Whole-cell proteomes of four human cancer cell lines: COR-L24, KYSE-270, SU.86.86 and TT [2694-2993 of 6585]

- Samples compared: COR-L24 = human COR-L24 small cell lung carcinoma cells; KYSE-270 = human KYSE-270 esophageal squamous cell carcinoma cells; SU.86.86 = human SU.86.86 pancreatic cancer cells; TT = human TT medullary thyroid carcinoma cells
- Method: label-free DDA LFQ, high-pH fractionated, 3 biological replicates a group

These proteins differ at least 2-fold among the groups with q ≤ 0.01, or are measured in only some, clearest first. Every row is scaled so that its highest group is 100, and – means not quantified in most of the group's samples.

- SLC39A11  COR-L24 = 42, KYSE-270 = 12, SU.86.86 = 59, TT = 100
- OXCT1  COR-L24 = 27, KYSE-270 = 100, SU.86.86 = 37, TT = 39
- CBFA2T2  COR-L24 = 100, KYSE-270 = 9, SU.86.86 = –, TT = –
- KLC3  COR-L24 = 100, KYSE-270 = 62, SU.86.86 = –, TT = 17
- AP3M2  COR-L24 = 100, KYSE-270 = –, SU.86.86 = 9, TT = 32
- ANKS1A  COR-L24 = 96, KYSE-270 = 49, SU.86.86 = 11, TT = 100
- SYNGR2  COR-L24 = 21, KYSE-270 = 78, SU.86.86 = 100, TT = 67
- ELOVL1  COR-L24 = 15, KYSE-270 = 34, SU.86.86 = 100, TT = 14
- CARS2  COR-L24 = 23, KYSE-270 = 51, SU.86.86 = 100, TT = 35
- ICA1  COR-L24 = 50, KYSE-270 = –, SU.86.86 = 8, TT = 100
- MRPL40  COR-L24 = 23, KYSE-270 = 73, SU.86.86 = 100, TT = 85
- R3HCC1  COR-L24 = 100, KYSE-270 = 9, SU.86.86 = –, TT = 8
- NFIA  COR-L24 = 100, KYSE-270 = 31, SU.86.86 = 11, TT = 33
- EFEMP1  COR-L24 = –, KYSE-270 = 100, SU.86.86 = 24, TT = –
- GNA12  COR-L24 = 25, KYSE-270 = 13, SU.86.86 = 28, TT = 100
- SPTBN1  COR-L24 = 32, KYSE-270 = 59, SU.86.86 = 100, TT = 55
- GINM1  COR-L24 = 100, KYSE-270 = –, SU.86.86 = 11, TT = –
- BACC1  COR-L24 = 64, KYSE-270 = 20, SU.86.86 = 100, TT = 34
- ATP2A2  COR-L24 = 78, KYSE-270 = 29, SU.86.86 = 100, TT = 100
- UGP2  COR-L24 = 81, KYSE-270 = 29, SU.86.86 = 36, TT = 100
- MRPL32  COR-L24 = 23, KYSE-270 = 91, SU.86.86 = 100, TT = 76
- PPM1G  COR-L24 = 100, KYSE-270 = 30, SU.86.86 = 94, TT = 59
- PURA  COR-L24 = 33, KYSE-270 = 22, SU.86.86 = 38, TT = 100
- PTGFRN  COR-L24 = 30, KYSE-270 = 100, SU.86.86 = 30, TT = 31
- CTSD  COR-L24 = 28, KYSE-270 = 58, SU.86.86 = 100, TT = 58
- MARS1  COR-L24 = 86, KYSE-270 = 56, SU.86.86 = 28, TT = 100
- ECE1  COR-L24 = 34, KYSE-270 = 65, SU.86.86 = 100, TT = 23
- C11orf54  COR-L24 = 100, KYSE-270 = 18, SU.86.86 = 25, TT = 67
- BACE2  COR-L24 = 25, KYSE-270 = 11, SU.86.86 = 100, TT = –
- ITPK1  COR-L24 = 100, KYSE-270 = 54, SU.86.86 = 19, TT = 29
- C2orf76  COR-L24 = 100, KYSE-270 = –, SU.86.86 = –, TT = 12
- ATAD3A  COR-L24 = 27, KYSE-270 = 84, SU.86.86 = 100, TT = 47
- MRPL15  COR-L24 = 29, KYSE-270 = 81, SU.86.86 = 100, TT = 62
- GCNT4  COR-L24 = –, KYSE-270 = 5, SU.86.86 = –, TT = 100
- UBL5  COR-L24 = 100, KYSE-270 = 48, SU.86.86 = 20, TT = 82
- TBCE  COR-L24 = 68, KYSE-270 = 18, SU.86.86 = 18, TT = 100
- RCL1  COR-L24 = 24, KYSE-270 = 100, SU.86.86 = 93, TT = 31
- EMC1  COR-L24 = 39, KYSE-270 = 59, SU.86.86 = 100, TT = 22
- BLVRA  COR-L24 = 100, KYSE-270 = 58, SU.86.86 = 29, TT = 81
- TDP2  COR-L24 = 100, KYSE-270 = 34, SU.86.86 = 10, TT = 26
- ARFIP2  COR-L24 = 46, KYSE-270 = 22, SU.86.86 = 100, TT = 65
- PCIF1  COR-L24 = 100, KYSE-270 = 24, SU.86.86 = 89, TT = 52
- PDK2  COR-L24 = 80, KYSE-270 = 100, SU.86.86 = 64, TT = 21
- PGRMC1  COR-L24 = 23, KYSE-270 = 100, SU.86.86 = 37, TT = 30
- PHB2  COR-L24 = 27, KYSE-270 = 100, SU.86.86 = 98, TT = 90
- UQCRFS1/UQCRFS1P1  COR-L24 = 24, KYSE-270 = 75, SU.86.86 = 57, TT = 100
- STT3B  COR-L24 = 27, KYSE-270 = 47, SU.86.86 = 100, TT = 70
- CEP135  COR-L24 = 84, KYSE-270 = 14, SU.86.86 = 100, TT = 96
- MT-ND4  COR-L24 = 19, KYSE-270 = 21, SU.86.86 = 12, TT = 100
- GNA15  COR-L24 = 100, KYSE-270 = 16, SU.86.86 = 20, TT = –
- NDUFA8  COR-L24 = 27, KYSE-270 = 100, SU.86.86 = 42, TT = 49
- ME2  COR-L24 = 46, KYSE-270 = 29, SU.86.86 = 34, TT = 100
- ADSL  COR-L24 = 100, KYSE-270 = 26, SU.86.86 = 24, TT = 37
- AP1M2  COR-L24 = 31, KYSE-270 = 34, SU.86.86 = 98, TT = 100
- B4GAT1  COR-L24 = 32, KYSE-270 = 41, SU.86.86 = 18, TT = 100
- SEPTIN10  COR-L24 = –, KYSE-270 = 100, SU.86.86 = 87, TT = 34
- TSFM  COR-L24 = 24, KYSE-270 = 100, SU.86.86 = 92, TT = 32
- NBEAL2  COR-L24 = 4, KYSE-270 = –, SU.86.86 = 100, TT = 10
- EPM2AIP1  COR-L24 = 100, KYSE-270 = 86, SU.86.86 = 7, TT = 77
- SGSH  COR-L24 = –, KYSE-270 = 19, SU.86.86 = 26, TT = 100
- VARS1  COR-L24 = 64, KYSE-270 = 31, SU.86.86 = 64, TT = 100
- OSBPL9  COR-L24 = 100, KYSE-270 = 97, SU.86.86 = 65, TT = 22
- ATL3  COR-L24 = 30, KYSE-270 = 58, SU.86.86 = 100, TT = 60
- SCAMP1  COR-L24 = 26, KYSE-270 = 26, SU.86.86 = 33, TT = 100
- MCMBP  COR-L24 = 100, KYSE-270 = 81, SU.86.86 = 46, TT = 26
- ZNF428  COR-L24 = 100, KYSE-270 = 32, SU.86.86 = 23, TT = 92
- TYMP  COR-L24 = 23, KYSE-270 = 100, SU.86.86 = 40, TT = 32
- LNPK  COR-L24 = 51, KYSE-270 = 21, SU.86.86 = 50, TT = 100
- TRAPPC6A  COR-L24 = 100, KYSE-270 = 12, SU.86.86 = –, TT = 9
- TLE5  COR-L24 = 100, KYSE-270 = 7, SU.86.86 = –, TT = 28
- CAND1  COR-L24 = 100, KYSE-270 = 32, SU.86.86 = 37, TT = 53
- PM20D2  COR-L24 = 100, KYSE-270 = 26, SU.86.86 = 37, TT = 97
- GTF2E2  COR-L24 = 81, KYSE-270 = 100, SU.86.86 = 90, TT = 26
- STAM  COR-L24 = 100, KYSE-270 = 26, SU.86.86 = 39, TT = 67
- SPRYD7  COR-L24 = 14, KYSE-270 = 100, SU.86.86 = 98, TT = 70
- B3GLCT  COR-L24 = 30, KYSE-270 = 26, SU.86.86 = 19, TT = 100
- PACSIN2  COR-L24 = 100, KYSE-270 = 28, SU.86.86 = 54, TT = 29
- PPP1R2  COR-L24 = 100, KYSE-270 = 40, SU.86.86 = 25, TT = 94
- FLI1  COR-L24 = –, KYSE-270 = 100, SU.86.86 = 9, TT = –
- DNASE2  COR-L24 = 30, KYSE-270 = 100, SU.86.86 = 26, TT = 85
- ARHGEF40  COR-L24 = 77, KYSE-270 = 16, SU.86.86 = 35, TT = 100
- FBXO21  COR-L24 = 100, KYSE-270 = 49, SU.86.86 = 19, TT = 87
- GATD1  COR-L24 = 100, KYSE-270 = 20, SU.86.86 = 42, TT = 59
- ACSF3  COR-L24 = 27, KYSE-270 = 54, SU.86.86 = 37, TT = 100
- PI4K2B  COR-L24 = 100, KYSE-270 = 19, SU.86.86 = 70, TT = 31
- PHAF1  COR-L24 = 100, KYSE-270 = –, SU.86.86 = –, TT = 10
- UROD  COR-L24 = 100, KYSE-270 = 48, SU.86.86 = 23, TT = 37
- DNAJC11  COR-L24 = 28, KYSE-270 = 100, SU.86.86 = 77, TT = 66
- RPS19BP1  COR-L24 = 26, KYSE-270 = 87, SU.86.86 = 100, TT = 38
- BIRC5  COR-L24 = 100, KYSE-270 = 30, SU.86.86 = 31, TT = 16
- NAP1L1  COR-L24 = 100, KYSE-270 = 25, SU.86.86 = 21, TT = 30
- RPL22L1  COR-L24 = 43, KYSE-270 = 14, SU.86.86 = 5, TT = 100
- MCM7  COR-L24 = 62, KYSE-270 = 100, SU.86.86 = 69, TT = 34
- REL  COR-L24 = 100, KYSE-270 = 23, SU.86.86 = 17, TT = 28
- ALOX5  COR-L24 = 13, KYSE-270 = –, SU.86.86 = 100, TT = –
- RAP2C  COR-L24 = 18, KYSE-270 = 99, SU.86.86 = 100, TT = 44
- CLSPN  COR-L24 = 100, KYSE-270 = 77, SU.86.86 = 50, TT = 11
- FMC1  COR-L24 = 19, KYSE-270 = 57, SU.86.86 = 65, TT = 100
- C3orf80  COR-L24 = 100, KYSE-270 = 7, SU.86.86 = –, TT = –
- SLC25A15  COR-L24 = 25, KYSE-270 = 100, SU.86.86 = 78, TT = 84
- MRPS25  COR-L24 = 24, KYSE-270 = 100, SU.86.86 = 83, TT = 55
- TRAPPC11  COR-L24 = 82, KYSE-270 = 40, SU.86.86 = 14, TT = 100
- BAG5  COR-L24 = 100, KYSE-270 = 50, SU.86.86 = 24, TT = 35
- MED10  COR-L24 = 35, KYSE-270 = 100, SU.86.86 = 60, TT = 21
- PAIP2  COR-L24 = 100, KYSE-270 = 50, SU.86.86 = 12, TT = 94
- AACS  COR-L24 = 27, KYSE-270 = 24, SU.86.86 = 29, TT = 100
- ERP44  COR-L24 = 29, KYSE-270 = 88, SU.86.86 = 100, TT = 69
- TNFAIP8L1  COR-L24 = 100, KYSE-270 = 15, SU.86.86 = –, TT = –
- ARL14EP  COR-L24 = 39, KYSE-270 = 100, SU.86.86 = 14, TT = 15
- SENP1  COR-L24 = 44, KYSE-270 = 100, SU.86.86 = 21, TT = 36
- CST6  COR-L24 = –, KYSE-270 = –, SU.86.86 = 100, TT = 17
- FPGT  COR-L24 = 100, KYSE-270 = –, SU.86.86 = –, TT = 10
- SRCAP  COR-L24 = 10, KYSE-270 = 100, SU.86.86 = 79, TT = 83
- ALDH6A1  COR-L24 = 98, KYSE-270 = 100, SU.86.86 = 58, TT = 27
- PATJ  COR-L24 = 29, KYSE-270 = 100, SU.86.86 = 74, TT = 21
- TOM1L1  COR-L24 = 100, KYSE-270 = 25, SU.86.86 = 42, TT = 65
- XPR1  COR-L24 = 23, KYSE-270 = 100, SU.86.86 = 25, TT = 58
- PWWP3A  COR-L24 = 100, KYSE-270 = 69, SU.86.86 = 19, TT = 72
- KANK1  COR-L24 = 60, KYSE-270 = 100, SU.86.86 = 8, TT = –
- FBL  COR-L24 = 45, KYSE-270 = 100, SU.86.86 = 98, TT = 32
- GPR180  COR-L24 = 21, KYSE-270 = 50, SU.86.86 = 100, TT = 27
- NOC3L  COR-L24 = 27, KYSE-270 = 100, SU.86.86 = 57, TT = 24
- ZBED1  COR-L24 = 62, KYSE-270 = 100, SU.86.86 = 9, TT = 73
- F8A1  COR-L24 = 29, KYSE-270 = 31, SU.86.86 = 21, TT = 100
- TFCP2  COR-L24 = 100, KYSE-270 = 26, SU.86.86 = 20, TT = 32
- PRIM2  COR-L24 = 66, KYSE-270 = 100, SU.86.86 = 30, TT = 25
- ANTXR2  COR-L24 = 46, KYSE-270 = –, SU.86.86 = 100, TT = 16
- RHOG  COR-L24 = 25, KYSE-270 = 35, SU.86.86 = 100, TT = 50
- TMED2  COR-L24 = 27, KYSE-270 = 42, SU.86.86 = 76, TT = 100
- MAN2B2  COR-L24 = 13, KYSE-270 = 17, SU.86.86 = 90, TT = 100
- TMSB15B/TMSB15A  COR-L24 = 100, KYSE-270 = 17, SU.86.86 = –, TT = 24
- TIMM13  COR-L24 = 24, KYSE-270 = 100, SU.86.86 = 36, TT = 52
- PSME2  COR-L24 = 48, KYSE-270 = 28, SU.86.86 = 49, TT = 100
- RCC1L  COR-L24 = 22, KYSE-270 = 44, SU.86.86 = 100, TT = 43
- SLC19A2  COR-L24 = 100, KYSE-270 = –, SU.86.86 = 18, TT = 14
- FH  COR-L24 = 32, KYSE-270 = 62, SU.86.86 = 47, TT = 100
- MED11  COR-L24 = 16, KYSE-270 = 64, SU.86.86 = 100, TT = 22
- ALS2  COR-L24 = 100, KYSE-270 = –, SU.86.86 = –, TT = 14
- UBE2G2  COR-L24 = 26, KYSE-270 = 100, SU.86.86 = 91, TT = 21
- MED25  COR-L24 = 100, KYSE-270 = 31, SU.86.86 = 29, TT = 18
- SNX11  COR-L24 = 100, KYSE-270 = 30, SU.86.86 = 17, TT = 14
- RASAL2  COR-L24 = 100, KYSE-270 = 55, SU.86.86 = 38, TT = 6
- EIF4G3  COR-L24 = 50, KYSE-270 = 18, SU.86.86 = 90, TT = 100
- PIGA  COR-L24 = 8, KYSE-270 = 58, SU.86.86 = 100, TT = 12
- MMP15  COR-L24 = –, KYSE-270 = 13, SU.86.86 = 43, TT = 100
- FNBP1L  COR-L24 = 100, KYSE-270 = 37, SU.86.86 = 15, TT = 88
- NDUFAF7  COR-L24 = 54, KYSE-270 = 100, SU.86.86 = 42, TT = 26
- GMIP  COR-L24 = 100, KYSE-270 = 19, SU.86.86 = 6, TT = 24
- SLC25A44  COR-L24 = 18, KYSE-270 = 65, SU.86.86 = 38, TT = 100
- GFUS  COR-L24 = 28, KYSE-270 = 30, SU.86.86 = 39, TT = 100
- MCL1  COR-L24 = 7, KYSE-270 = 100, SU.86.86 = 47, TT = 23
- MARVELD2  COR-L24 = 100, KYSE-270 = 36, SU.86.86 = 15, TT = 82
- ERLEC1  COR-L24 = 43, KYSE-270 = 28, SU.86.86 = 55, TT = 100
- NPEPPS  COR-L24 = 100, KYSE-270 = 33, SU.86.86 = 40, TT = 79
- TRIQK  COR-L24 = 36, KYSE-270 = 24, SU.86.86 = 60, TT = 100
- SLK  COR-L24 = 100, KYSE-270 = 39, SU.86.86 = 30, TT = 79
- CEP250  COR-L24 = 100, KYSE-270 = 53, SU.86.86 = 17, TT = 12
- PIBF1  COR-L24 = 100, KYSE-270 = 51, SU.86.86 = 31, TT = 14
- RC3H2  COR-L24 = 100, KYSE-270 = 14, SU.86.86 = 60, TT = 17
- ENDOD1  COR-L24 = 19, KYSE-270 = 28, SU.86.86 = 100, TT = 30
- FAM76B  COR-L24 = 16, KYSE-270 = 23, SU.86.86 = 100, TT = 33
- MAOB  COR-L24 = 27, KYSE-270 = 92, SU.86.86 = 32, TT = 100
- UAP1L1  COR-L24 = 100, KYSE-270 = 33, SU.86.86 = 19, TT = 27
- EXOSC7  COR-L24 = 31, KYSE-270 = 100, SU.86.86 = 82, TT = 27
- HMGCL  COR-L24 = 27, KYSE-270 = 100, SU.86.86 = 86, TT = 46
- PGBD5  COR-L24 = 100, KYSE-270 = –, SU.86.86 = 13, TT = 89
- MRPL42  COR-L24 = 23, KYSE-270 = 100, SU.86.86 = 45, TT = 47
- MMUT  COR-L24 = 44, KYSE-270 = 48, SU.86.86 = 30, TT = 100
- ELP6  COR-L24 = 100, KYSE-270 = 30, SU.86.86 = 20, TT = 16
- DAP3  COR-L24 = 27, KYSE-270 = 100, SU.86.86 = 96, TT = 59
- RPL30  COR-L24 = 44, KYSE-270 = 41, SU.86.86 = 100, TT = 27
- THADA  COR-L24 = 100, KYSE-270 = 46, SU.86.86 = 19, TT = 25
- PARN  COR-L24 = 28, KYSE-270 = 100, SU.86.86 = 84, TT = 35
- ZCCHC9  COR-L24 = –, KYSE-270 = 98, SU.86.86 = 100, TT = 13
- MRPL13  COR-L24 = 22, KYSE-270 = 97, SU.86.86 = 100, TT = 65
- UPF3B  COR-L24 = 100, KYSE-270 = 96, SU.86.86 = 22, TT = 23
- FKBP8  COR-L24 = 100, KYSE-270 = 21, SU.86.86 = 45, TT = 76
- SERPINB5  COR-L24 = –, KYSE-270 = 100, SU.86.86 = 25, TT = –
- MPC1  COR-L24 = 26, KYSE-270 = 13, SU.86.86 = 28, TT = 100
- PISD  COR-L24 = 12, KYSE-270 = 72, SU.86.86 = 100, TT = 35
- FECH  COR-L24 = 100, KYSE-270 = 47, SU.86.86 = 24, TT = 44
- CD82  COR-L24 = 13, KYSE-270 = 24, SU.86.86 = 100, TT = 29
- ATL2  COR-L24 = 29, KYSE-270 = 93, SU.86.86 = 100, TT = 49
- AMPD3  COR-L24 = 100, KYSE-270 = –, SU.86.86 = 17, TT = 32
- TMEM63A  COR-L24 = –, KYSE-270 = 57, SU.86.86 = 100, TT = 5
- PDCD6  COR-L24 = 84, KYSE-270 = 100, SU.86.86 = 28, TT = 64
- PCCA  COR-L24 = 27, KYSE-270 = 97, SU.86.86 = 71, TT = 100
- IMP3  COR-L24 = 27, KYSE-270 = 100, SU.86.86 = 70, TT = 25
- GOLM2  COR-L24 = 27, KYSE-270 = 23, SU.86.86 = 61, TT = 100
- HMBS  COR-L24 = 97, KYSE-270 = 23, SU.86.86 = 100, TT = 85
- NR2F6  COR-L24 = 100, KYSE-270 = 20, SU.86.86 = 88, TT = 63
- FAM241A  COR-L24 = 100, KYSE-270 = 24, SU.86.86 = 20, TT = –
- PNMA3  COR-L24 = 5, KYSE-270 = 100, SU.86.86 = –, TT = –
- TAOK2  COR-L24 = 24, KYSE-270 = 18, SU.86.86 = 34, TT = 100
- AUP1  COR-L24 = 30, KYSE-270 = 94, SU.86.86 = 100, TT = 51
- SGCE  COR-L24 = 100, KYSE-270 = –, SU.86.86 = 15, TT = 54
- SESN3  COR-L24 = 11, KYSE-270 = –, SU.86.86 = –, TT = 100
- WDR3  COR-L24 = 31, KYSE-270 = 100, SU.86.86 = 83, TT = 29
- RTN4R  COR-L24 = 80, KYSE-270 = 100, SU.86.86 = 13, TT = –
- RPL7A  COR-L24 = 28, KYSE-270 = 93, SU.86.86 = 100, TT = 41
- EIF4ENIF1  COR-L24 = 100, KYSE-270 = 11, SU.86.86 = 11, TT = 29
- PES1  COR-L24 = 30, KYSE-270 = 91, SU.86.86 = 100, TT = 33
- TJP2  COR-L24 = 46, KYSE-270 = 59, SU.86.86 = 100, TT = 29
- CYB5R1  COR-L24 = 37, KYSE-270 = 31, SU.86.86 = 30, TT = 100
- RFC1  COR-L24 = 54, KYSE-270 = 100, SU.86.86 = 67, TT = 29
- BLZF1  COR-L24 = –, KYSE-270 = 5, SU.86.86 = 100, TT = 6
- CETN2  COR-L24 = 95, KYSE-270 = 100, SU.86.86 = 25, TT = 73
- DPY19L4  COR-L24 = 19, KYSE-270 = 100, SU.86.86 = 95, TT = 25
- WDR46  COR-L24 = 26, KYSE-270 = 91, SU.86.86 = 100, TT = 30
- MPHOSPH9  COR-L24 = 100, KYSE-270 = 7, SU.86.86 = 13, TT = –
- RPS6KA4  COR-L24 = 23, KYSE-270 = 42, SU.86.86 = 100, TT = 40
- NSUN2  COR-L24 = 47, KYSE-270 = 81, SU.86.86 = 100, TT = 31
- TRMT2B  COR-L24 = 100, KYSE-270 = 34, SU.86.86 = 11, TT = 28
- MYBL2  COR-L24 = 100, KYSE-270 = 23, SU.86.86 = 9, TT = –
- APAF1  COR-L24 = 100, KYSE-270 = 16, SU.86.86 = 31, TT = 11
- MBIP  COR-L24 = 37, KYSE-270 = 100, SU.86.86 = 22, TT = 15
- MACROD1  COR-L24 = 48, KYSE-270 = 22, SU.86.86 = 61, TT = 100
- ABCG2  COR-L24 = –, KYSE-270 = 15, SU.86.86 = 100, TT = –
- DNAJC1  COR-L24 = 100, KYSE-270 = 21, SU.86.86 = 84, TT = 99
- STOML2  COR-L24 = 39, KYSE-270 = 40, SU.86.86 = 100, TT = 28
- CEP131  COR-L24 = 100, KYSE-270 = 28, SU.86.86 = 34, TT = 30
- COX7A2L  COR-L24 = 20, KYSE-270 = 100, SU.86.86 = 66, TT = 63
- SLC16A1  COR-L24 = 20, KYSE-270 = 100, SU.86.86 = 24, TT = –
- KMT5B  COR-L24 = –, KYSE-270 = 7, SU.86.86 = –, TT = 100
- IPO7  COR-L24 = 100, KYSE-270 = 26, SU.86.86 = 52, TT = 56
- MCC  COR-L24 = 100, KYSE-270 = 32, SU.86.86 = –, TT = 14
- GPD2  COR-L24 = 32, KYSE-270 = 40, SU.86.86 = 100, TT = 33
- ADNP2  COR-L24 = 25, KYSE-270 = 100, SU.86.86 = 17, TT = –
- CWC25  COR-L24 = 20, KYSE-270 = 100, SU.86.86 = 56, TT = 36
- MICU2  COR-L24 = 21, KYSE-270 = 33, SU.86.86 = 75, TT = 100
- TPCN1  COR-L24 = 36, KYSE-270 = 18, SU.86.86 = 100, TT = 33
- FSD1L  COR-L24 = 100, KYSE-270 = –, SU.86.86 = –, TT = 16
- CHKB  COR-L24 = 18, KYSE-270 = –, SU.86.86 = –, TT = 100
- MSH2  COR-L24 = 100, KYSE-270 = 63, SU.86.86 = 56, TT = 33
- DPH6  COR-L24 = 8, KYSE-270 = –, SU.86.86 = 11, TT = 100
- RAB30  COR-L24 = 12, KYSE-270 = 97, SU.86.86 = 39, TT = 100
- SLC35E1  COR-L24 = 27, KYSE-270 = 100, SU.86.86 = 84, TT = 94
- SEC23B  COR-L24 = 91, KYSE-270 = 29, SU.86.86 = 39, TT = 100
- MPI  COR-L24 = 100, KYSE-270 = 44, SU.86.86 = 22, TT = 67
- MRPL58  COR-L24 = 25, KYSE-270 = 100, SU.86.86 = 93, TT = 72
- AGA  COR-L24 = –, KYSE-270 = 23, SU.86.86 = 16, TT = 100
- ADPGK  COR-L24 = 28, KYSE-270 = 27, SU.86.86 = 100, TT = 35
- TBC1D4  COR-L24 = 14, KYSE-270 = 100, SU.86.86 = 61, TT = 66
- RAB3B  COR-L24 = 100, KYSE-270 = 33, SU.86.86 = 25, TT = 25
- CHRAC1  COR-L24 = 100, KYSE-270 = 50, SU.86.86 = 53, TT = 21
- BLTP3B  COR-L24 = 100, KYSE-270 = 14, SU.86.86 = –, TT = 52
- ERAP1  COR-L24 = 31, KYSE-270 = 100, SU.86.86 = 65, TT = 45
- FRMD6  COR-L24 = 15, KYSE-270 = 23, SU.86.86 = 100, TT = –
- PCDHA10  COR-L24 = 19, KYSE-270 = –, SU.86.86 = –, TT = 100
- RAVER2  COR-L24 = 100, KYSE-270 = 33, SU.86.86 = 19, TT = –
- NRAS  COR-L24 = 29, KYSE-270 = 100, SU.86.86 = 26, TT = 21
- VWA1  COR-L24 = –, KYSE-270 = 100, SU.86.86 = 6, TT = 6
- CTNND2  COR-L24 = 19, KYSE-270 = –, SU.86.86 = –, TT = 100
- PGM3  COR-L24 = 100, KYSE-270 = 27, SU.86.86 = 67, TT = 57
- MBP  COR-L24 = 20, KYSE-270 = 30, SU.86.86 = 100, TT = 93
- DERA  COR-L24 = 100, KYSE-270 = 24, SU.86.86 = 31, TT = 24
- ESF1  COR-L24 = 31, KYSE-270 = 100, SU.86.86 = 96, TT = 43
- NEDD8  COR-L24 = 58, KYSE-270 = 13, SU.86.86 = 48, TT = 100
- RDH13  COR-L24 = 25, KYSE-270 = 100, SU.86.86 = 32, TT = 31
- MTERF4  COR-L24 = 21, KYSE-270 = 52, SU.86.86 = 50, TT = 100
- MARCKSL1  COR-L24 = 100, KYSE-270 = 40, SU.86.86 = 26, TT = 30
- PTPRE  COR-L24 = –, KYSE-270 = 16, SU.86.86 = 100, TT = 20
- UFL1  COR-L24 = 28, KYSE-270 = 48, SU.86.86 = 100, TT = 91
- SCCPDH  COR-L24 = 48, KYSE-270 = 27, SU.86.86 = 47, TT = 100
- LYN  COR-L24 = 38, KYSE-270 = 94, SU.86.86 = 100, TT = 27
- TPP1  COR-L24 = 24, KYSE-270 = 38, SU.86.86 = 50, TT = 100
- FNBP1  COR-L24 = 54, KYSE-270 = 19, SU.86.86 = 100, TT = 45
- ACTR3B  COR-L24 = 100, KYSE-270 = 16, SU.86.86 = –, TT = 34
- DHDDS  COR-L24 = 32, KYSE-270 = 100, SU.86.86 = 78, TT = 17
- POLE3  COR-L24 = 83, KYSE-270 = 100, SU.86.86 = 55, TT = 19
- THEM4  COR-L24 = –, KYSE-270 = 100, SU.86.86 = 17, TT = 14
- SAC3D1  COR-L24 = 11, KYSE-270 = 19, SU.86.86 = 22, TT = 100
- CYCS  COR-L24 = 26, KYSE-270 = 54, SU.86.86 = 100, TT = 25
- CERS6  COR-L24 = 33, KYSE-270 = 13, SU.86.86 = 41, TT = 100
- MAPK13  COR-L24 = 27, KYSE-270 = 32, SU.86.86 = 30, TT = 100
- LRRC75A  COR-L24 = 100, KYSE-270 = 17, SU.86.86 = –, TT = 77
- SRR  COR-L24 = 100, KYSE-270 = –, SU.86.86 = 40, TT = 13
- HDDC3  COR-L24 = 24, KYSE-270 = 27, SU.86.86 = 43, TT = 100
- WASHC3  COR-L24 = 100, KYSE-270 = 62, SU.86.86 = 19, TT = 63
- EML4  COR-L24 = 100, KYSE-270 = 33, SU.86.86 = 43, TT = 77
- DCAF5  COR-L24 = 21, KYSE-270 = 18, SU.86.86 = 100, TT = 14
- MAP1S  COR-L24 = 100, KYSE-270 = 27, SU.86.86 = 28, TT = 64
- WDR4  COR-L24 = 41, KYSE-270 = 100, SU.86.86 = 66, TT = 24
- DGCR8  COR-L24 = 40, KYSE-270 = 89, SU.86.86 = 100, TT = 21
- TRAPPC1  COR-L24 = 100, KYSE-270 = 28, SU.86.86 = 23, TT = 90
- AIG1  COR-L24 = 46, KYSE-270 = 16, SU.86.86 = 100, TT = 23
- LRRN1  COR-L24 = 100, KYSE-270 = –, SU.86.86 = 36, TT = 13
- NLN  COR-L24 = 30, KYSE-270 = 57, SU.86.86 = 100, TT = 58
- F11R  COR-L24 = 90, KYSE-270 = 100, SU.86.86 = 47, TT = 27
- LYST  COR-L24 = 11, KYSE-270 = –, SU.86.86 = –, TT = 100
- STUM  COR-L24 = 100, KYSE-270 = –, SU.86.86 = –, TT = 13
- ARMC8  COR-L24 = 100, KYSE-270 = 57, SU.86.86 = 28, TT = 71
- GLCCI1  COR-L24 = 100, KYSE-270 = –, SU.86.86 = 12, TT = 28
- ZMYM3  COR-L24 = 43, KYSE-270 = 100, SU.86.86 = 23, TT = 51
- NSG2  COR-L24 = 17, KYSE-270 = –, SU.86.86 = –, TT = 100
- UBR3  COR-L24 = 9, KYSE-270 = 18, SU.86.86 = 39, TT = 100
- DLST  COR-L24 = 30, KYSE-270 = 75, SU.86.86 = 100, TT = 71
- EI24  COR-L24 = 39, KYSE-270 = 17, SU.86.86 = 100, TT = 52
- HLA-G  COR-L24 = 28, KYSE-270 = 48, SU.86.86 = 100, TT = 23
- PIP5K1A  COR-L24 = 24, KYSE-270 = 91, SU.86.86 = 100, TT = 86